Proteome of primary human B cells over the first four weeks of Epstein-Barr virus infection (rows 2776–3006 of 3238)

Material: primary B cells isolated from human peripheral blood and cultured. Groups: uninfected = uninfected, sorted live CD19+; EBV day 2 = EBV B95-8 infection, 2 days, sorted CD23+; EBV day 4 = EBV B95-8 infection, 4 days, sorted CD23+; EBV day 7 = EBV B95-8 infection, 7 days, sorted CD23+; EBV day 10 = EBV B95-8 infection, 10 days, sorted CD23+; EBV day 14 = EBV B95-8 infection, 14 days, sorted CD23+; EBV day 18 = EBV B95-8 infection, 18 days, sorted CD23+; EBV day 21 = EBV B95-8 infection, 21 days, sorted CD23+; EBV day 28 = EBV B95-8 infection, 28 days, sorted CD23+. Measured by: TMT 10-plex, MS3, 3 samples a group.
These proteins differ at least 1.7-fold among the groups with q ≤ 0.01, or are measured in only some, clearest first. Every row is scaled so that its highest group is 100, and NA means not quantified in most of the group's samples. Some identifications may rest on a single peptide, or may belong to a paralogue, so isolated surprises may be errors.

gene name	protein id	description	uninfected	EBV day 2	EBV day 4	EBV day 7	EBV day 10	EBV day 14	EBV day 18	EBV day 21	EBV day 28
JARID2	Q92833	Protein Jumonji	100	60	51	60	60	63	55	53	48
CASP7	P55210	Caspase-7	57	59	83	87	88	88	95	90	100
MRPS28	Q9Y2Q9	Small ribosomal subunit protein bS1m	55	75	100	98	99	95	93	87	95
LMF2	Q9BU23	Lipase maturation factor 2	75	45	54	54	65	72	83	77	100
MVD	P53602	Diphosphomevalonate decarboxylase	53	60	80	86	94	95	95	90	100
SERPINB9	P50453	Serpin B9	100	76	56	59	58	58	60	59	66
GOLT1B	Q9Y3E0	Vesicle transport protein GOT1B	52	65	79	83	88	100	92	89	83
UTP6	Q9NYH9	U3 small nucleolar RNA-associated protein 6 homolog	59	100	84	70	65	65	57	58	57
RPL7L1	Q6DKI1	Ribosomal protein uL30-like	57	100	93	84	76	78	66	80	68
RASA4	O43374	Ras GTPase-activating protein 4	78	41	61	83	84	95	89	100	86
URB1	O60287	Nucleolar pre-ribosomal-associated protein 1	54	82	100	85	78	71	69	72	69
DPH1	Q9BZG8	2-(3-amino-3-carboxypropyl)histidine synthase subunit 1	49	100	91	75	70	72	72	62	67
IGFN1	Q86VF2	Immunoglobulin-like and fibronectin type III domain-containing protein 1	100	80	62	58	51	53	49	50	49
CHPF2	Q9P2E5	Chondroitin sulfate glucuronyltransferase	48	68	70	63	75	84	83	91	100
TFG	Q92734	Protein TFG	89	71	56	64	70	89	83	83	100
KDM4C	Q9H3R0	Lysine-specific demethylase 4C	42	54	82	84	98	95	100	72	85
OSBPL8	Q9BZF1	Oxysterol-binding protein-related protein 8	100	95	75	75	70	74	65	56	51
RIOX2	Q8IUF8	Ribosomal oxygenase 2	65	100	80	61	54	51	50	53	56
C11orf68	Q9H3H3	UPF0696 protein C11orf68	100	54	52	53	57	64	63	64	67
ATP2B1	P20020	Plasma membrane calcium-transporting ATPase 1	100	64	56	60	66	69	64	70	76
EXOG	Q9Y2C4	Nuclease EXOG, mitochondrial	100	63	44	50	54	54	52	56	67
PDHB	P11177	Pyruvate dehydrogenase E1 component subunit beta, mitochondrial	100	74	58	57	53	52	58	57	56
PIAS4	Q8N2W9	E3 SUMO-protein ligase PIAS4	75	100	75	64	53	58	56	65	68
KDM6B	O15054	Lysine-specific demethylase 6B	100	77	54	58	58	52	48	43	66
DDX3X	O00571	ATP-dependent RNA helicase DDX3X	55	93	100	88	81	78	72	80	78
RNF141	Q8WVD5	RING finger protein 141	100	77	66	55	48	52	49	48	48
RPL23	P62829	Large ribosomal subunit protein uL14	55	100	86	90	79	76	75	80	76
PRPS1	P60891	Ribose-phosphate pyrophosphokinase 1	100	72	65	65	63	54	63	59	54
CCDC71L	Q8N9Z2	Coiled-coil domain-containing protein 71L	58	100	64	69	67	62	54	54	52
ROMO1	P60602	Reactive oxygen species modulator 1	46	84	100	90	83	86	79	88	78
SLC25A22	Q9H936	Mitochondrial glutamate carrier 1	49	78	100	84	82	81	79	83	86
SRSF10	O75494	Serine/arginine-rich splicing factor 10	100	80	65	63	58	63	58	56	64
HADHB	P55084	Trifunctional enzyme subunit beta, mitochondrial	100	67	55	62	71	69	76	69	73
CAMK2G	Q13555	Calcium/calmodulin-dependent protein kinase type II subunit gamma	100	61	47	46	53	53	51	51	49
SYVN1	Q86TM6	E3 ubiquitin-protein ligase synoviolin	69	57	52	61	70	76	94	83	100
ITGB1	P05556	Integrin beta-1	64	54	60	61	68	80	84	81	100
TTC19	Q6DKK2	Tetratricopeptide repeat protein 19, mitochondrial	46	79	79	100	74	85	73	83	75
TMED1	Q13445	Transmembrane emp24 domain-containing protein 1	100	65	52	46	57	65	76	63	79
BIN3	Q9NQY0	Bridging integrator 3	66	48	58	65	81	80	90	88	100
DCLRE1C	Q96SD1	Protein artemis	100	59	73	71	75	62	64	63	53
UTP25	Q68CQ4	U3 small nucleolar RNA-associated protein 25 homolog	84	97	100	81	70	68	64	64	57
ZNF385A	Q96PM9	Zinc finger protein 385A	59	47	93	100	79	62	51	58	64
DAXX	Q9UER7	Death domain-associated protein 6	100	75	65	61	63	57	60	49	52
MALT1	Q9UDY8	Mucosa-associated lymphoid tissue lymphoma translocation protein 1	49	100	99	100	87	87	76	85	62
FOXK2	Q01167	Forkhead box protein K2	57	100	83	77	77	75	72	75	76
FHL1	Q13642	Four and a half LIM domains protein 1	100	50	53	67	69	67	55	43	32
MSRA	Q9UJ68	Mitochondrial peptide methionine sulfoxide reductase	100	75	57	58	59	59	59	56	55
CBX4	O00257	E3 SUMO-protein ligase CBX4	100	52	72	70	71	63	66	66	63
MCRS1	Q96EZ8	Microspherule protein 1	100	94	64	62	56	57	58	61	61
SLC30A7	Q8NEW0	Zinc transporter 7	35	43	66	59	66	78	90	76	100
MPST	P25325	3-mercaptopyruvate sulfurtransferase	58	35	72	74	93	87	100	91	87
GBP2	P32456	Guanylate-binding protein 2	52	66	85	86	89	100	96	95	74
LIMK2	P53671	LIM domain kinase 2	55	61	96	95	98	99	91	98	100
GTPBP4	Q9BZE4	GTP-binding protein 4	57	100	79	74	61	66	58	69	61
PDLIM7	Q9NR12	PDZ and LIM domain protein 7	49	57	92	100	92	85	73	64	76
PPP3CB	P16298	Serine/threonine-protein phosphatase 2B catalytic subunit beta isoform	100	77	59	62	65	61	59	62	57
ABT1	Q9ULW3	Activator of basal transcription 1	93	100	66	61	64	69	50	51	66
RNF139	Q8WU17	E3 ubiquitin-protein ligase RNF139	49	70	75	85	89	86	99	94	100
PHF11	Q9UIL8	PHD finger protein 11	92	100	57	63	66	59	63	61	59
MYL12B	O14950	Myosin regulatory light chain 12B	100	72	61	59	61	57	61	60	61
PM20D2	Q8IYS1	Xaa-Arg dipeptidase	57	50	98	92	100	85	70	64	57
TMED2	Q15363	Transmembrane emp24 domain-containing protein 2	79	55	56	65	76	88	100	98	91
LMAN2L	Q9H0V9	VIP36-like protein	77	62	52	58	74	83	100	86	84
SEC23A	Q15436	Protein transport protein Sec23A	100	72	54	56	67	65	74	66	72
SARS2	Q9NP81	Serine--tRNA ligase, mitochondrial	100	63	55	59	59	59	61	58	57
ATL2	Q8NHH9	Atlastin-2	48	91	72	84	71	92	72	100	89
PLCB2	Q00722	1-phosphatidylinositol 4,5-bisphosphate phosphodiesterase beta-2	100	58	52	64	63	64	64	55	48
SLFN11	Q7Z7L1	Schlafen family member 11	53	54	100	96	90	89	85	76	66
PALB2	Q86YC2	Partner and localizer of BRCA2	46	67	100	82	78	76	70	70	79
COPZ1	P61923	Coatomer subunit zeta-1	49	64	56	67	70	79	83	100	82
SPTBN4	Q9H254	Spectrin beta chain, non-erythrocytic 4	100	52	49	54	62	61	72	62	71
ATOX1	O00244	Copper transport protein ATOX1	52	54	100	86	100	85	100	87	85
PHPT1	Q9NRX4	14 kDa phosphohistidine phosphatase	48	64	69	65	87	85	95	100	90
BCL9	O00512	B-cell CLL/lymphoma 9 protein	33	47	47	57	68	69	89	82	100
TYMP	P19971	Thymidine phosphorylase	51	100	81	55	55	55	59	55	55
PTPN7	P35236	Tyrosine-protein phosphatase non-receptor type 7	100	67	55	49	45	54	56	53	61
DENND5B	Q6ZUT9	DENN domain-containing protein 5B	90	58	52	70	86	88	100	88	86
BAHD1	Q8TBE0	Bromo adjacent homology domain-containing 1 protein	76	100	74	65	58	60	54	60	57
RPL9	P32969	Large ribosomal subunit protein uL6	56	100	92	89	84	85	83	82	84
IARS2	Q9NSE4	Isoleucine--tRNA ligase, mitochondrial	100	65	54	51	55	49	51	48	45
PMPCB	O75439	Mitochondrial-processing peptidase subunit beta	54	73	97	99	98	100	93	94	93
DCAF5	Q96JK2	DDB1- and CUL4-associated factor 5	59	100	61	48	54	57	53	56	61
ZMIZ1	Q9ULJ6	Zinc finger MIZ domain-containing protein 1	55	100	68	59	48	51	50	50	44
RPF2	Q9H7B2	Ribosome production factor 2 homolog	59	100	78	67	70	69	57	62	63
AP1S2	P56377	AP-1 complex subunit sigma-2	100	62	57	60	58	61	62	58	65
NTAN1	Q96AB6	Protein N-terminal asparagine amidohydrolase	100	57	64	72	77	79	86	80	89
AKAP1	Q92667	A-kinase anchor protein 1, mitochondrial	52	93	100	90	86	77	72	75	72
WWP2	O00308	NEDD4-like E3 ubiquitin-protein ligase WWP2	56	100	84	62	62	62	55	61	70
VPS26B	Q4G0F5	Vacuolar protein sorting-associated protein 26B	100	61	46	60	69	78	86	76	76
DHX58	Q96C10	ATP-dependent RNA helicase DHX58	52	100	87	66	64	65	65	61	79
CDV3	Q9UKY7	Protein CDV3 homolog	52	56	63	77	88	78	100	92	83
CRNKL1	Q9BZJ0	Crooked neck-like protein 1	100	96	80	66	62	60	56	63	66
L3MBTL3	Q96JM7	Lethal(3)malignant brain tumor-like protein 3	100	98	92	79	70	68	60	53	59
FBXO28	Q9NVF7	F-box only protein 28	83	100	68	63	59	61	64	63	56
TMEM38A	Q9H6F2	Trimeric intracellular cation channel type A	52	48	49	69	73	91	97	100	77
POLR1B	Q9H9Y6	DNA-directed RNA polymerase I subunit RPA2	56	94	100	88	72	75	60	66	67
NSD3	Q9BZ95	Histone-lysine N-methyltransferase NSD3	100	66	59	56	56	53	54	53	55
NMI	Q13287	N-myc-interactor	55	61	100	82	88	80	82	81	91
BORCS5	Q969J3	BLOC-1-related complex subunit 5	100	87	65	64	57	60	65	61	60
MAN2A1	Q16706	Alpha-mannosidase 2	47	60	61	69	74	80	96	100	98
AKT1	P31749	RAC-alpha serine/threonine-protein kinase	84	55	89	84	93	83	100	89	86
HM13	Q8TCT9	Signal peptide peptidase	53	54	62	71	74	89	100	89	99
IRF3	Q14653	Interferon regulatory factor 3	100	48	33	33	33	36	36	32	46
SLC7A6	Q92536	Y+L amino acid transporter 2	43	58	80	76	80	76	73	71	100
CRTC3	Q6UUV7	CREB-regulated transcription coactivator 3	100	52	50	52	55	47	48	52	53
ARMC1	Q9NVT9	Armadillo repeat-containing protein 1	100	87	61	60	55	61	59	56	65
LRRK2	Q5S007	Leucine-rich repeat serine/threonine-protein kinase 2	100	52	65	82	85	68	85	74	78
DUT	P33316	Deoxyuridine 5'-triphosphate nucleotidohydrolase, mitochondrial	54	37	100	80	68	56	58	68	61
METTL3	Q86U44	N(6)-adenosine-methyltransferase catalytic subunit METTL3	100	65	55	61	64	66	66	63	67
TBC1D24	Q9ULP9	TBC1 domain family member 24	100	65	62	57	61	58	56	52	64
RPL13	P26373	Large ribosomal subunit protein eL13	55	100	93	93	81	82	81	82	77
CNN2	Q99439	Calponin-2	100	63	57	60	58	55	58	58	51
PI4K2A	Q9BTU6	Phosphatidylinositol 4-kinase type 2-alpha	100	91	52	54	46	48	46	50	50
COQ10B	Q9H8M1	Coenzyme Q-binding protein COQ10 homolog B, mitochondrial	100	98	48	42	44	46	54	62	48
SDF2	Q99470	Stromal cell-derived factor 2	100	82	52	49	54	61	69	66	81
MRPS31	Q92665	Small ribosomal subunit protein mS31	56	73	88	100	92	100	85	95	98
OGDH	Q02218	2-oxoglutarate dehydrogenase complex component E1	100	80	59	57	59	60	62	60	64
YDJC	A8MPS7	Carbohydrate deacetylase	100	73	56	56	63	65	66	58	65
FDX1	P10109	Adrenodoxin, mitochondrial	53	98	93	93	86	89	79	87	100
PLEKHF1	Q96S99	Pleckstrin homology domain-containing family F member 1	57	51	66	96	100	91	73	87	87
RHOT1	Q8IXI2	Mitochondrial Rho GTPase 1	100	65	53	50	56	54	60	57	58
FAM98B	Q52LJ0	Protein FAM98B	100	71	56	58	59	59	63	59	59
SPIN1	Q9Y657	Spindlin-1	100	48	58	67	67	67	69	67	72
TEPSIN	Q96N21	AP-4 complex accessory subunit Tepsin	100	93	77	64	57	62	52	60	58
MPHOSPH10	O00566	U3 small nucleolar ribonucleoprotein protein MPP10	54	81	100	84	78	72	66	73	70
SNTB1	Q13884	Beta-1-syntrophin	91	73	41	44	62	75	78	71	100
DIPK1A	Q5T7M9	Divergent protein kinase domain 1A	100	68	44	54	65	75	95	87	84
PSME3IP1	Q9GZU8	PSME3-interacting protein	54	77	100	91	89	85	81	83	81
RSL24D1	Q9UHA3	Probable ribosome biogenesis protein RLP24	48	100	100	92	79	88	68	76	71
PSMD5	Q16401	26S proteasome non-ATPase regulatory subunit 5	100	66	51	52	60	58	64	54	53
EMC1	Q8N766	ER membrane protein complex subunit 1	55	80	75	81	83	94	95	96	100
TIMMDC1	Q9NPL8	Complex I assembly factor TIMMDC1, mitochondrial	52	73	89	88	97	99	95	93	100
IVD	P26440	Isovaleryl-CoA dehydrogenase, mitochondrial	91	57	58	75	85	91	100	96	89
SELL	P14151	L-selectin	43	73	100	71	61	50	48	44	39
NEDD9	Q14511	Enhancer of filamentation 1	89	52	52	60	70	67	100	88	85
MRGBP	Q9NV56	MRG/MORF4L-binding protein	100	74	64	59	61	63	63	56	61
KBTBD2	Q8IY47	Kelch repeat and BTB domain-containing protein 2	100	89	75	63	69	55	59	63	70
SRGAP2	O75044	SLIT-ROBO Rho GTPase-activating protein 2	100	61	60	57	54	49	53	41	50
TRAPPC4	Q9Y296	Trafficking protein particle complex subunit 4	100	82	46	47	49	52	51	54	55
FOXJ2	Q9P0K8	Forkhead box protein J2	100	74	74	68	65	59	60	58	57
GNPDA1	P46926	Glucosamine-6-phosphate deaminase 1	100	76	74	70	60	56	60	54	62
BDP1	A6H8Y1	Transcription factor TFIIIB component B'' homolog	76	100	64	61	56	55	56	62	57
SAMHD1	Q9Y3Z3	Deoxynucleoside triphosphate triphosphohydrolase SAMHD1	72	53	79	97	98	91	100	91	85
POLR1E	Q9GZS1	DNA-directed RNA polymerase I subunit RPA49	55	75	100	90	86	76	69	71	68
DDX28	Q9NUL7	Probable ATP-dependent RNA helicase DDX28	50	85	100	84	76	65	66	79	77
ENO2	P09104	Gamma-enolase	69	44	56	74	77	88	100	80	83
FSD1L	Q9BXM9	FSD1-like protein	80	58	57	72	72	78	76	88	100
DUS2	Q9NX74	tRNA-dihydrouridine(20) synthase [NAD(P)+]-like	55	80	100	83	79	73	71	72	80
TIFA	Q96CG3	TRAF-interacting protein with FHA domain-containing protein A	72	55	72	79	83	87	88	94	100
DNAJB12	Q9NXW2	DnaJ homolog subfamily B member 12	47	100	81	68	63	65	56	76	59
BRPF3	Q9ULD4	Bromodomain and PHD finger-containing protein 3	89	100	88	64	61	62	61	61	55
PUM3	Q15397	Pumilio homolog 3	54	100	88	83	77	76	71	73	75
C6orf47	O95873	Uncharacterized protein C6orf47	51	80	80	72	86	87	94	100	96
HAUS1	Q96CS2	HAUS augmin-like complex subunit 1	51	53	100	94	81	81	75	76	69
VMA12	Q8N511	Vacuolar ATPase assembly protein VMA12	50	88	73	75	74	87	87	96	100
RSAD1	Q9HA92	Radical S-adenosyl methionine domain-containing protein 1, mitochondrial	93	100	87	57	62	58	53	48	58
MICAL1	Q8TDZ2	[F-actin]-monooxygenase MICAL1	100	68	48	61	64	66	73	79	73
GMDS	O60547	GDP-mannose 4,6 dehydratase	70	57	60	68	83	97	100	95	88
EIF4EBP1	Q13541	Eukaryotic translation initiation factor 4E-binding protein 1	49	65	100	85	80	72	69	60	70
OTUD6B	Q8N6M0	Deubiquitinase OTUD6B	52	82	86	97	89	87	100	100	87
BUD23	O43709	18S rRNA (guanine-N(7))-methyltransferase	61	100	81	68	57	61	54	64	61
WDSUB1	Q8N9V3	WD repeat, SAM and U-box domain-containing protein 1	100	85	58	62	55	62	53	56	56
PFAS	O15067	Phosphoribosylformylglycinamidine synthase	57	77	100	94	96	87	86	82	78
GTPBP10	A4D1E9	GTP-binding protein 10	51	81	100	92	80	68	64	79	78
TEFM	Q96QE5	Transcription elongation factor, mitochondrial	55	67	100	97	97	95	97	100	94
NPEPL1	Q8NDH3	Probable aminopeptidase NPEPL1	99	64	56	56	64	72	75	77	100
BNIP3L	O60238	BCL2/adenovirus E1B 19 kDa protein-interacting protein 3-like	100	45	58	56	69	68	73	51	59
DCAF15	Q66K64	DDB1- and CUL4-associated factor 15	61	100	86	64	60	59	51	65	61
FAM3C	Q92520	Protein FAM3C	100	100	62	57	56	62	74	70	77
BLM	P54132	RecQ-like DNA helicase BLM	46	47	100	76	71	68	60	60	58
GSTCD	Q8NEC7	Glutathione S-transferase C-terminal domain-containing protein	68	58	84	86	96	97	100	91	96
PRCP	P42785	Lysosomal Pro-X carboxypeptidase	100	59	46	57	55	59	58	56	49
SAV1	Q9H4B6	Protein salvador homolog 1	100	71	66	64	67	59	68	57	58
NOP53	Q9NZM5	Ribosome biogenesis protein NOP53	48	100	80	70	65	63	55	62	55
NLRP1	Q9C000	NACHT, LRR and PYD domains-containing protein 1	100	61	67	66	62	65	65	53	58
ASF1A	Q9Y294	Histone chaperone ASF1A	52	47	95	100	95	92	94	83	77
GARS1	P41250	Glycine--tRNA ligase	56	95	100	90	92	95	96	94	96
ERGIC1	Q969X5	Endoplasmic reticulum-Golgi intermediate compartment protein 1	100	57	41	44	48	61	64	63	77
SPTBN2	O15020	Spectrin beta chain, non-erythrocytic 2	100	50	61	63	68	67	76	66	64
LRPAP1	P30533	Alpha-2-macroglobulin receptor-associated protein	50	72	63	80	75	93	88	100	87
CROT	Q9UKG9	Peroxisomal carnitine O-octanoyltransferase	47	51	71	75	67	89	85	89	100
RHBDF2	Q6PJF5	Inactive rhomboid protein 2	100	55	74	76	84	71	76	75	68
CISD1	Q9NZ45	CDGSH iron-sulfur domain-containing protein 1	100	70	38	38	42	50	51	42	41
ACAD11	Q709F0	Acyl-CoA dehydrogenase family member 11	50	43	74	80	91	91	98	85	100
PRPF38B	Q5VTL8	Pre-mRNA-splicing factor 38B	100	74	56	43	44	49	51	46	58
ZSCAN18	Q8TBC5	Zinc finger and SCAN domain-containing protein 18	100	73	51	58	54	60	61	63	52
KIF5C	O60282	Kinesin heavy chain isoform 5C	69	61	100	79	66	52	41	42	51
GNAS	Q5JWF2	Guanine nucleotide-binding protein G(s) subunit alpha isoforms XLas	71	53	68	72	73	94	77	81	100
GAA	P10253	Lysosomal alpha-glucosidase	100	56	58	54	58	67	69	67	60
COX16	Q9P0S2	Cytochrome c oxidase assembly protein COX16 homolog, mitochondrial	47	58	100	91	78	81	75	72	67
STOM	P27105	Stomatin	42	60	92	96	100	100	91	94	98
CD44	P16070	CD44 antigen	100	74	54	62	63	79	72	77	75
GCLC	P48506	Glutamate--cysteine ligase catalytic subunit	100	69	64	63	67	66	64	65	54
PTMA	P06454	Prothymosin alpha	49	100	50	58	49	44	43	42	40
GRSF1	Q12849	G-rich sequence factor 1	46	79	95	100	74	69	62	81	92
COMT	P21964	Catechol O-methyltransferase	68	57	73	83	100	96	97	85	91
DIS3L2	Q8IYB7	DIS3-like exonuclease 2	53	100	93	75	74	75	72	71	77
FES	P07332	Tyrosine-protein kinase Fes/Fps	96	72	48	74	100	97	93	79	77
LDAH	Q9H6V9	Lipid droplet-associated hydrolase	58	55	88	86	98	87	100	92	100
PRKCZ	Q05513	Protein kinase C zeta type	100	90	73	61	60	65	60	62	52
ACP6	Q9NPH0	Lysophosphatidic acid phosphatase type 6	100	49	50	76	90	87	97	97	76
PTPN23	Q9H3S7	Tyrosine-protein phosphatase non-receptor type 23	100	75	58	57	56	55	60	58	60
FBXL6	Q8N531	F-box/LRR-repeat protein 6	43	100	70	59	49	54	38	54	57
NDUFA13	Q9P0J0	NADH dehydrogenase [ubiquinone] 1 alpha subcomplex subunit 13	100	68	55	56	60	56	60	54	57
REEP3	Q6NUK4	Receptor expression-enhancing protein 3	47	67	67	65	72	84	78	100	77
DNASE2	O00115	Deoxyribonuclease-2-alpha	73	54	72	75	84	87	100	99	94
SMIM12	Q96EX1	Small integral membrane protein 12	50	86	100	95	75	84	74	87	63
NCOA7	Q8NI08	Nuclear receptor coactivator 7	53	43	54	65	80	79	92	89	100
ZNF845	Q96IR2	Zinc finger protein 845	100	73	66	61	63	63	62	52	53
WDFY1	Q8IWB7	WD repeat and FYVE domain-containing protein 1	100	64	56	65	78	81	82	82	72
PTRHD1	Q6GMV3	Putative peptidyl-tRNA hydrolase PTRHD1	95	57	63	65	88	79	100	84	85
IRAK1	P51617	Interleukin-1 receptor-associated kinase 1	92	100	83	64	52	46	47	49	51
NDUFC2	O95298	NADH dehydrogenase [ubiquinone] 1 subunit C2	100	57	63	66	71	67	69	63	66
RNF169	Q8NCN4	E3 ubiquitin-protein ligase RNF169	100	86	66	63	62	65	55	53	56
KIAA0930	Q6ICG6	Uncharacterized protein KIAA0930	57	58	79	87	91	91	100	89	84
PATZ1	Q9HBE1	POZ-, AT hook-, and zinc finger-containing protein 1	100	72	63	53	45	50	39	49	49
TGFB1	P01137	Transforming growth factor beta-1 proprotein	61	53	63	62	66	67	76	86	100
NFYA	P23511	Nuclear transcription factor Y subunit alpha	100	73	56	64	57	55	63	59	52
NF1	P21359	Neurofibromin	50	63	82	82	81	93	87	100	97
ATF6	P18850	Cyclic AMP-dependent transcription factor ATF-6 alpha	41	89	79	87	93	91	95	100	82
CHD2	O14647	Chromodomain-helicase-DNA-binding protein 2	100	79	57	63	65	67	71	68	78
STT3B	Q8TCJ2	Dolichyl-diphosphooligosaccharide--protein glycosyltransferase subunit STT3B	74	64	49	58	80	97	100	82	90
FLNC	Q14315	Filamin-C	100	70	56	59	57	60	61	61	57
RPN2	P04844	Dolichyl-diphosphooligosaccharide--protein glycosyltransferase subunit 2	70	59	58	66	75	91	100	93	99
SUB1	P53999	Activated RNA polymerase II transcriptional coactivator p15	96	77	55	60	72	81	100	88	97
TNIK	Q9UKE5	TRAF2 and NCK-interacting protein kinase	56	48	47	41	41	46	58	69	100
HSPBP1	Q9NZL4	Hsp70-binding protein 1	57	100	75	65	62	59	59	59	61
RPS23	P62266	Small ribosomal subunit protein uS12	44	100	70	71	60	64	62	61	63
PFDN5	Q99471	Prefoldin subunit 5	58	83	100	98	93	83	94	93	84
ACSL4	O60488	Long-chain-fatty-acid--CoA ligase 4	47	86	100	84	79	82	70	65	68
CCT6B	Q92526	T-complex protein 1 subunit zeta-2	76	52	53	73	89	94	93	100	92